Title: Protein profiles of mesangial cells, endothelial cells and podocytes isolated from mouse glomeruli [1-194 of 1165]

The glomerulus, the kidney's filtering unit, is built from three main resident cell types. Fenestrated endothelial cells line the capillaries, podocytes wrap the capillaries from outside and form the slit diaphragm, and mesangial cells are contractile support cells between the capillary loops. Each of these populations was isolated from healthy mouse glomeruli and its proteome measured by label-free mass spectrometry, giving a comparison of the three cell types.

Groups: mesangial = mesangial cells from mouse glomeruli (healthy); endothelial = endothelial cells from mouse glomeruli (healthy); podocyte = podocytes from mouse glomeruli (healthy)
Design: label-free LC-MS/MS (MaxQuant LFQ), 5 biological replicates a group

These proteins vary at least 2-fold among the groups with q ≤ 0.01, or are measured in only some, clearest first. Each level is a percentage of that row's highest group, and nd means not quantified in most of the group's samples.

Naalad2 (N-acetylated-alpha-linked acidic dipeptidase 2): mesangial = 100, endothelial = <1, podocyte = nd; Pard3b (Partitioning defective 3 homolog B): mesangial = <1, endothelial = <1, podocyte = 100; Kank3 (KN motif and ankyrin repeat domain-containing protein 3): mesangial = <1, endothelial = 100, podocyte = nd; Dysf (Dysferlin): mesangial = <1, endothelial = 100, podocyte = <1; Gucy1b1 (Guanylate cyclase soluble subunit beta-1): mesangial = 100, endothelial = <1, podocyte = nd; Ano1 (Anoctamin-1): mesangial = 100, endothelial = <1, podocyte = <1; Myo1b (Unconventional myosin-Ib): mesangial = 100, endothelial = <1, podocyte = <1; Epb41l5 (Band 4.1-like protein 5): mesangial = 1, endothelial = <1, podocyte = 100; Gsta4 (Glutathione S-transferase A4): mesangial = 22, endothelial = <1, podocyte = 100; Itga6 (Integrin alpha-6): mesangial = <1, endothelial = 100, podocyte = <1; Shank3 (SH3 and multiple ankyrin repeat domains protein 3): mesangial = <1, endothelial = 100, podocyte = <1; Gucy1a1 (Guanylate cyclase soluble subunit alpha-1): mesangial = 100, endothelial = <1, podocyte = nd; Cpm (Carboxypeptidase M): mesangial = 100, endothelial = 2, podocyte = 1; Alpl (Alkaline phosphatase, tissue-nonspecific isozyme): mesangial = <1, endothelial = 100, podocyte = 1; Itpr3 (Inositol 1,4,5-trisphosphate-gated calcium channel ITPR3): mesangial = <1, endothelial = 37, podocyte = 100; Cgnl1 (Cingulin-like protein 1): mesangial = 1, endothelial = <1, podocyte = 100; Lmo7 (LIM domain only 7): mesangial = 100, endothelial = 7, podocyte = <1; Dock4 (Dedicator of cytokinesis protein 4): mesangial = <1, endothelial = 1, podocyte = 100; Fhl3 (Four and a half LIM domains protein 3): mesangial = 100, endothelial = 4, podocyte = <1; Slc12a2 (Solute carrier family 12 member 2): mesangial = 100, endothelial = 2, podocyte = <1; Limch1 (LIM and calponin homology domains-containing protein 1): mesangial = <1, endothelial = 100, podocyte = nd; Sorbs2 (Sorbin and SH3 domain containing 2): mesangial = 100, endothelial = 4, podocyte = <1; Srgap1 (SLIT-ROBO Rho GTPase-activating protein 1): mesangial = 1, endothelial = <1, podocyte = 100; Septin9 (Septin-9): mesangial = 100, endothelial = 90, podocyte = 1.
Arhgef18 (Rho guanine nucleotide exchange factor 18): mesangial = <1, endothelial = <1, podocyte = 100; Itga8 (Integrin alpha-8): mesangial = 100, endothelial = <1, podocyte = nd; Lrp1 (Prolow-density lipoprotein receptor-related protein 1): mesangial = 100, endothelial = <1, podocyte = 5; Itga4 (Integrin alpha-4): mesangial = 100, endothelial = <1, podocyte = nd; Cd36 (Platelet glycoprotein 4): mesangial = 3, endothelial = 100, podocyte = 2; Caskin2 (Caskin-2): mesangial = 30, endothelial = 100, podocyte = 1; Iqgap2 (Ras GTPase-activating-like protein IQGAP2): mesangial = <1, endothelial = <1, podocyte = 100; Pdlim7 (PDZ and LIM domain protein 7): mesangial = 100, endothelial = 14, podocyte = 2; Fabp4 (Fatty acid-binding protein, adipocyte): mesangial = <1, endothelial = 100, podocyte = 5; Cacna2d1 (Voltage-dependent calcium channel subunit alpha-2/delta-1): mesangial = 100, endothelial = <1, podocyte = <1; Sntb1 (Beta-1-syntrophin): mesangial = 100, endothelial = 21, podocyte = 2; Enpep (Glutamyl aminopeptidase): mesangial = 2, endothelial = 2, podocyte = 100; Dock9 (Dedicator of cytokinesis 9): mesangial = 2, endothelial = 100, podocyte = 5; Hip1r (Huntingtin-interacting protein 1-related protein): mesangial = 1, endothelial = 6, podocyte = 100; Fhl2 (Four and a half LIM domains protein 2): mesangial = 100, endothelial = <1, podocyte = 3; Plpp3 (Phospholipid phosphatase 3): mesangial = 1, endothelial = 100, podocyte = 4; Pawr (PRKC apoptosis WT1 regulator protein): mesangial = 100, endothelial = 2, podocyte = 14; Sorbs1 (Sorbin and SH3 domain-containing protein 1): mesangial = 100, endothelial = 54, podocyte = 4; Podxl (Podocalyxin): mesangial = 2, endothelial = 32, podocyte = 100; Prxl2a (Peroxiredoxin-like 2A): mesangial = 2, endothelial = 100, podocyte = 11; Pals1 (Protein PALS1): mesangial = 2, endothelial = 2, podocyte = 100; Mylk (Myosin light chain kinase, smooth muscle): mesangial = 100, endothelial = 7, podocyte = 87; Entpd1 (Ectonucleoside triphosphate diphosphohydrolase 1): mesangial = 33, endothelial = 100, podocyte = 4; Septin8 (Septin-8): mesangial = 100, endothelial = 45, podocyte = 3.
Cemip2 (Cell surface hyaluronidase): mesangial = 2, endothelial = 100, podocyte = 4; Nphs2 (Podocin): mesangial = 3, endothelial = <1, podocyte = 100; Tek (Angiopoietin-1 receptor): mesangial = 2, endothelial = 100, podocyte = 2; Abcb1a (ATP-dependent translocase ABCB1): mesangial = 100, endothelial = <1, podocyte = nd; Kank4 (KN motif and ankyrin repeat domain-containing protein 4): mesangial = 100, endothelial = 41, podocyte = 1; Ehd3 (EH domain-containing protein 3): mesangial = 9, endothelial = 100, podocyte = 3; Daam2 (Disheveled-associated activator of morphogenesis 2): mesangial = 100, endothelial = 2, podocyte = 92; Galc (Galactocerebrosidase): mesangial = 5, endothelial = 2, podocyte = 100; Pecam1 (Platelet endothelial cell adhesion molecule): mesangial = 1, endothelial = 100, podocyte = <1; Gsn (Gelsolin): mesangial = 47, endothelial = 6, podocyte = 100; Nt5e (5'-nucleotidase): mesangial = 100, endothelial = 4, podocyte = 1; Dock7 (Dedicator of cytokinesis protein 7): mesangial = 100, endothelial = 2, podocyte = 74; Exoc3l2 (Exocyst complex component 3-like 2): mesangial = 4, endothelial = 100, podocyte = 1; Eogt (EGF domain-specific O-linked N-acetylglucosamine transferase): mesangial = 2, endothelial = 100, podocyte = 2; Myh10 (Myosin-10): mesangial = 100, endothelial = 4, podocyte = 6; Sema3g (Semaphorin-3G): mesangial = <1, endothelial = nd, podocyte = 100; Gja5 (Gap junction alpha-5 protein): mesangial = 100, endothelial = 2, podocyte = nd; Eng (Endoglin): mesangial = 40, endothelial = 100, podocyte = 2; Septin4 (Septin-4): mesangial = 100, endothelial = 3, podocyte = 2; Vasp (Vasodilator-stimulated phosphoprotein): mesangial = 100, endothelial = 28, podocyte = 4; Cask (Peripheral plasma membrane protein CASK): mesangial = 37, endothelial = 4, podocyte = 100; Kctd12 (BTB/POZ domain-containing protein KCTD12): mesangial = 2, endothelial = 100, podocyte = 2; Kctd12b (Potassium channel tetramerisation domain containing 12b): mesangial = 1, endothelial = 100, podocyte = 2; Fhod1 (FH1/FH2 domain-containing protein 1): mesangial = 100, endothelial = 63, podocyte = 5.
Prkg1 (cGMP-dependent protein kinase 1): mesangial = 100, endothelial = 2, podocyte = 2; Serpinb6b (NK13): mesangial = 3, endothelial = 2, podocyte = 100; Dpp4 (Dipeptidyl peptidase 4): mesangial = 2, endothelial = 3, podocyte = 100; Myo1d (Unconventional myosin-Id): mesangial = 100, endothelial = 5, podocyte = 25; Cyp4b1 (Cytochrome P450 4B1): mesangial = 6, endothelial = 100, podocyte = 4; Ptgs1 (Prostaglandin G/H synthase 1): mesangial = 77, endothelial = 100, podocyte = 2; Mthfd1l (Monofunctional C1-tetrahydrofolate synthase, mitochondrial): mesangial = 41, endothelial = 100, podocyte = 2; Dock5 (Dedicator of cytokinesis protein 5): mesangial = <1, endothelial = 5, podocyte = 100; Synpo (Synaptopodin): mesangial = 5, endothelial = 1, podocyte = 100; Tes (Testin): mesangial = 100, endothelial = 4, podocyte = 4; Myl9 (Myosin regulatory light polypeptide 9): mesangial = 100, endothelial = 2, podocyte = 2; Homer3 (Homer protein homolog 3): mesangial = 3, endothelial = 100, podocyte = nd; Ptpn14 (Tyrosine-protein phosphatase non-receptor type 14): mesangial = 6, endothelial = 4, podocyte = 100; Cavin2 (Caveolae-associated protein 2): mesangial = 3, endothelial = 100, podocyte = 2; Abat (4-aminobutyrate aminotransferase, mitochondrial): mesangial = 100, endothelial = 4, podocyte = 62; P2rx1 (P2X purinoceptor 1): mesangial = 100, endothelial = 2, podocyte = nd; Dbn1 (Drebrin): mesangial = 100, endothelial = 2, podocyte = 6; Flna (Filamin-A): mesangial = 100, endothelial = 8, podocyte = 9; Mertk (Tyrosine-protein kinase Mer): mesangial = 5, endothelial = 2, podocyte = 100; Cald1 (Caldesmon 1): mesangial = 100, endothelial = 10, podocyte = 8; Man2a1 (Alpha-mannosidase 2): mesangial = 100, endothelial = 45, podocyte = 7; Sh3bgrl2 (SH3 domain-binding glutamic acid-rich-like protein 2): mesangial = nd, endothelial = 1, podocyte = 100; Hspa12b (Heat shock 70 kDa protein 12B): mesangial = 5, endothelial = 100, podocyte = 11; Serpinb1a (Leukocyte elastase inhibitor A): mesangial = 100, endothelial = 3, podocyte = nd.
Cotl1 (Coactosin-like protein): mesangial = 18, endothelial = 6, podocyte = 100; Arpc1a (Actin-related protein 2/3 complex subunit 1A): mesangial = 12, endothelial = 8, podocyte = 100; Susd2 (Sushi domain-containing protein 2): mesangial = 100, endothelial = 3, podocyte = nd; Rasal2 (RAS protein activator like 2): mesangial = 27, endothelial = 100, podocyte = 5; Slfn5 (Schlafen family member 5): mesangial = 41, endothelial = 100, podocyte = 2; Itgav (Integrin alpha-V): mesangial = 16, endothelial = 9, podocyte = 100; Cd200 (OX-2 membrane glycoprotein): mesangial = 2, endothelial = 100, podocyte = 1; Tns3 (Tensin-3): mesangial = 100, endothelial = 10, podocyte = 12; Nherf2 (Na(+)/H(+) exchange regulatory cofactor NHE-RF2): mesangial = 7, endothelial = 57, podocyte = 100; Lgals1 (Galectin-1): mesangial = 100, endothelial = 2, podocyte = 10; Tpm2 (Tropomyosin 2, beta): mesangial = 100, endothelial = 2, podocyte = 7; Vcl (Vinculin): mesangial = 100, endothelial = 10, podocyte = 11; Farp1 (FERM, ARHGEF and pleckstrin domain-containing protein 1): mesangial = 100, endothelial = 8, podocyte = 55; Calcrl (Calcitonin gene-related peptide type 1 receptor): mesangial = 2, endothelial = 100, podocyte = nd; Xdh (Xanthine dehydrogenase/oxidase): mesangial = 3, endothelial = 100, podocyte = nd; Clic3 (Chloride intracellular channel protein 3): mesangial = 1, endothelial = nd, podocyte = 100; Elmo1 (Engulfment and cell motility protein 1): mesangial = 5, endothelial = 8, podocyte = 100; Nherf1 (Na(+)/H(+) exchange regulatory cofactor NHE-RF1): mesangial = 28, endothelial = 7, podocyte = 100; Itga1 (Integrin alpha-1): mesangial = 100, endothelial = 7, podocyte = 9; Anxa4 (Annexin A4): mesangial = 5, endothelial = 17, podocyte = 100; H6pd (GDH/6PGL endoplasmic bifunctional protein): mesangial = 100, endothelial = 11, podocyte = 100; Ak1 (Adenylate kinase isoenzyme 1): mesangial = 6, endothelial = 2, podocyte = 100; Afdn (Afadin): mesangial = 45, endothelial = 100, podocyte = 8; Gnai1 (Guanine nucleotide-binding protein G(i) subunit alpha-1): mesangial = 100, endothelial = 28, podocyte = 7.
Tgfb1i1 (Transforming growth factor beta-1-induced transcript 1 protein): mesangial = 100, endothelial = 8, podocyte = 3; Itgb5 (Integrin beta-5): mesangial = 13, endothelial = 5, podocyte = 100; Plscr1 (Phospholipid scramblase 1): mesangial = 73, endothelial = 100, podocyte = 8; Lama2 (Laminin subunit alpha-2): mesangial = 100, endothelial = 10, podocyte = 4; Arap3 (Arf-GAP with Rho-GAP domain, ANK repeat and PH domain-containing protein 3): mesangial = 6, endothelial = 100, podocyte = nd; Pla2g4a (Cytosolic phospholipase A2): mesangial = 100, endothelial = 5, podocyte = nd; Nebl (LIM zinc-binding domain-containing Nebulette): mesangial = 3, endothelial = 8, podocyte = 100; Lin7c (Protein lin-7 homolog C): mesangial = 33, endothelial = 7, podocyte = 100; Arhgap18 (Rho GTPase-activating protein 18): mesangial = 15, endothelial = 5, podocyte = 100; Scrn2 (Secernin-2): mesangial = 5, endothelial = 8, podocyte = 100; H1-1 (Histone H1.1): mesangial = 99, endothelial = 100, podocyte = 8; Mospd2 (Motile sperm domain-containing protein 2): mesangial = 5, endothelial = 100, podocyte = 6; Llgl2 (LLGL scribble cell polarity complex component 2): mesangial = 35, endothelial = 5, podocyte = 100; Rdh16f1 (RDH16 family member 1): mesangial = 2, endothelial = nd, podocyte = 100; Inpp5b (Type II inositol 1,4,5-trisphosphate 5-phosphatase): mesangial = 100, endothelial = 72, podocyte = 6; Actn4 (Alpha-actinin-4): mesangial = 56, endothelial = 13, podocyte = 100; Cttnbp2nl (CTTNBP2 N-terminal-like protein): mesangial = 38, endothelial = 100, podocyte = 8; Coro2b (Coronin-2B): mesangial = 6, endothelial = 11, podocyte = 100; Svil (Supervillin): mesangial = 28, endothelial = 100, podocyte = 4; Mtap (S-methyl-5'-thioadenosine phosphorylase): mesangial = 100, endothelial = 10, podocyte = 15; Fblim1 (Filamin-binding LIM protein 1): mesangial = 100, endothelial = 5, podocyte = nd; Atp2a3 (Sarcoplasmic/endoplasmic reticulum calcium ATPase 3): mesangial = 33, endothelial = 100, podocyte = 6; Aldh2 (Aldehyde dehydrogenase, mitochondrial): mesangial = 100, endothelial = 16, podocyte = 10; Hspa12a (Heat shock 70 kDa protein 12A): mesangial = 42, endothelial = 10, podocyte = 100.
Palld (Palladin): mesangial = 4, endothelial = nd, podocyte = 100; Plpp1 (Phospholipid phosphatase 1): mesangial = 5, endothelial = 100, podocyte = 7; Tnks1bp1 (182 kDa tankyrase-1-binding protein): mesangial = 100, endothelial = 71, podocyte = 6; Cbr3 (Carbonyl reductase [NADPH] 3): mesangial = 100, endothelial = 43, podocyte = 4; Tpm4 (Tropomyosin alpha-4 chain): mesangial = 100, endothelial = 18, podocyte = 8; Plcb1 (1-phosphatidylinositol 4,5-bisphosphate phosphodiesterase beta-1): mesangial = 3, endothelial = 100, podocyte = nd; Slc8a1 (Sodium/calcium exchanger 1): mesangial = 100, endothelial = 8, podocyte = nd; Ces2g (Carboxylic ester hydrolase): mesangial = 6, endothelial = 100, podocyte = 6; Lpcat1 (Lysophosphatidylcholine acyltransferase 1): mesangial = 14, endothelial = 100, podocyte = 4; Arhgef6 (Rho guanine nucleotide exchange factor 6): mesangial = 100, endothelial = 10, podocyte = nd; Nup210 (Nuclear pore membrane glycoprotein 210): mesangial = 4, endothelial = 100, podocyte = 4; Actn1 (Alpha-actinin-1): mesangial = 58, endothelial = 9, podocyte = 100; Arhgdib (Rho GDP-dissociation inhibitor 2): mesangial = 100, endothelial = 4, podocyte = 7; Lrba (Lipopolysaccharide-responsive and beige-like anchor protein): mesangial = 7, endothelial = 33, podocyte = 100; Golim4 (Golgi integral membrane protein 4): mesangial = 12, endothelial = 11, podocyte = 100; Pde2a (cGMP-dependent 3',5'-cyclic phosphodiesterase): mesangial = nd, endothelial = 100, podocyte = 4; Nes (Nestin): mesangial = 17, endothelial = 5, podocyte = 100; Vim (Vimentin): mesangial = 22, endothelial = 10, podocyte = 100; Dach1 (Dachshund homolog 1): mesangial = nd, endothelial = 7, podocyte = 100; Ddah1 (N(G),N(G)-dimethylarginine dimethylaminohydrolase 1): mesangial = 100, endothelial = 7, podocyte = 14; Parva (Alpha-parvin): mesangial = 100, endothelial = 16, podocyte = 61; Steap3 (STEAP family member 3): mesangial = 2, endothelial = nd, podocyte = 100; Lbr (Delta(14)-sterol reductase LBR): mesangial = 50, endothelial = 100, podocyte = 12; Nab2 (NGFI-A-binding protein 2): mesangial = 10, endothelial = nd, podocyte = 100.
Dock6 (Dedicator of cytokinesis protein 6): mesangial = 54, endothelial = 100, podocyte = 13; Itm2b (Integral membrane protein 2B): mesangial = 21, endothelial = 8, podocyte = 100; Tspan5 (Tetraspanin-5): mesangial = 3, endothelial = 2, podocyte = 100; Lims1 (LIM and senescent cell antigen-like-containing domain protein 1): mesangial = 100, endothelial = 13, podocyte = 48; Anxa3 (Annexin A3): mesangial = 13, endothelial = 100, podocyte = 91; Myo1e (Unconventional myosin-Ie): mesangial = 76, endothelial = 15, podocyte = 100; Specc1l (Cytospin-A): mesangial = 100, endothelial = 24, podocyte = 9; Ppm1f (Protein phosphatase 1F): mesangial = 8, endothelial = 100, podocyte = 13; Des (Desmin): mesangial = 100, endothelial = 3, podocyte = 16; Nck2 (Cytoplasmic protein NCK2): mesangial = 57, endothelial = 11, podocyte = 100; Tspan8 (Tetraspanin-8): mesangial = 8, endothelial = 100, podocyte = 40; Itpr1 (Inositol 1,4,5-trisphosphate-gated calcium channel ITPR1): mesangial = 100, endothelial = 15, podocyte = 27; Arhgef15 (Rho guanine nucleotide exchange factor 15): mesangial = 9, endothelial = 100, podocyte = nd; Pip4k2a (Phosphatidylinositol 5-phosphate 4-kinase type-2 alpha): mesangial = 100, endothelial = 71, podocyte = 15; Pdk2 ([Pyruvate dehydrogenase (acetyl-transferring)] kinase isozyme 2, mitochondrial): mesangial = 6, endothelial = 6, podocyte = 100; Clic4 (Chloride intracellular channel protein 4): mesangial = 30, endothelial = 100, podocyte = 8; Coro1c (Coronin-1C): mesangial = 100, endothelial = 71, podocyte = 15; Dag1 (Dystroglycan 1): mesangial = 29, endothelial = 10, podocyte = 100; Pkp2 (Plakophilin-2): mesangial = nd, endothelial = 4, podocyte = 100; Fnbp1l (Formin-binding protein 1-like): mesangial = 15, endothelial = 16, podocyte = 100; Fermt3 (Fermitin family homolog 3): mesangial = 100, endothelial = 87, podocyte = 6; Fryl (FRY like transcription coactivator): mesangial = 47, endothelial = 15, podocyte = 100; Srgap2 (SLIT-ROBO Rho GTPase-activating protein 2): mesangial = 10, endothelial = 45, podocyte = 100; Myo6 (Unconventional myosin-VI): mesangial = 16, endothelial = 19, podocyte = 100.
Icam2 (Intercellular adhesion molecule 2): mesangial = 11, endothelial = 100, podocyte = nd; Mprip (Myosin phosphatase Rho-interacting protein): mesangial = 100, endothelial = 14, podocyte = 19.

Each population carries its own textbook markers. Integrin alpha-8, the two soluble guanylate cyclase subunits and anoctamin-1 peak in mesangial cells, in keeping with their smooth-muscle-like, contractile nature. Podocytes hold the slit-diaphragm adaptor CD2AP and polarity and cytoskeletal regulators such as Pard3b, Epb41l5 and Srgap1, while endothelial cells are marked by CD36 and Kank3; some carry-over between separated populations is possible.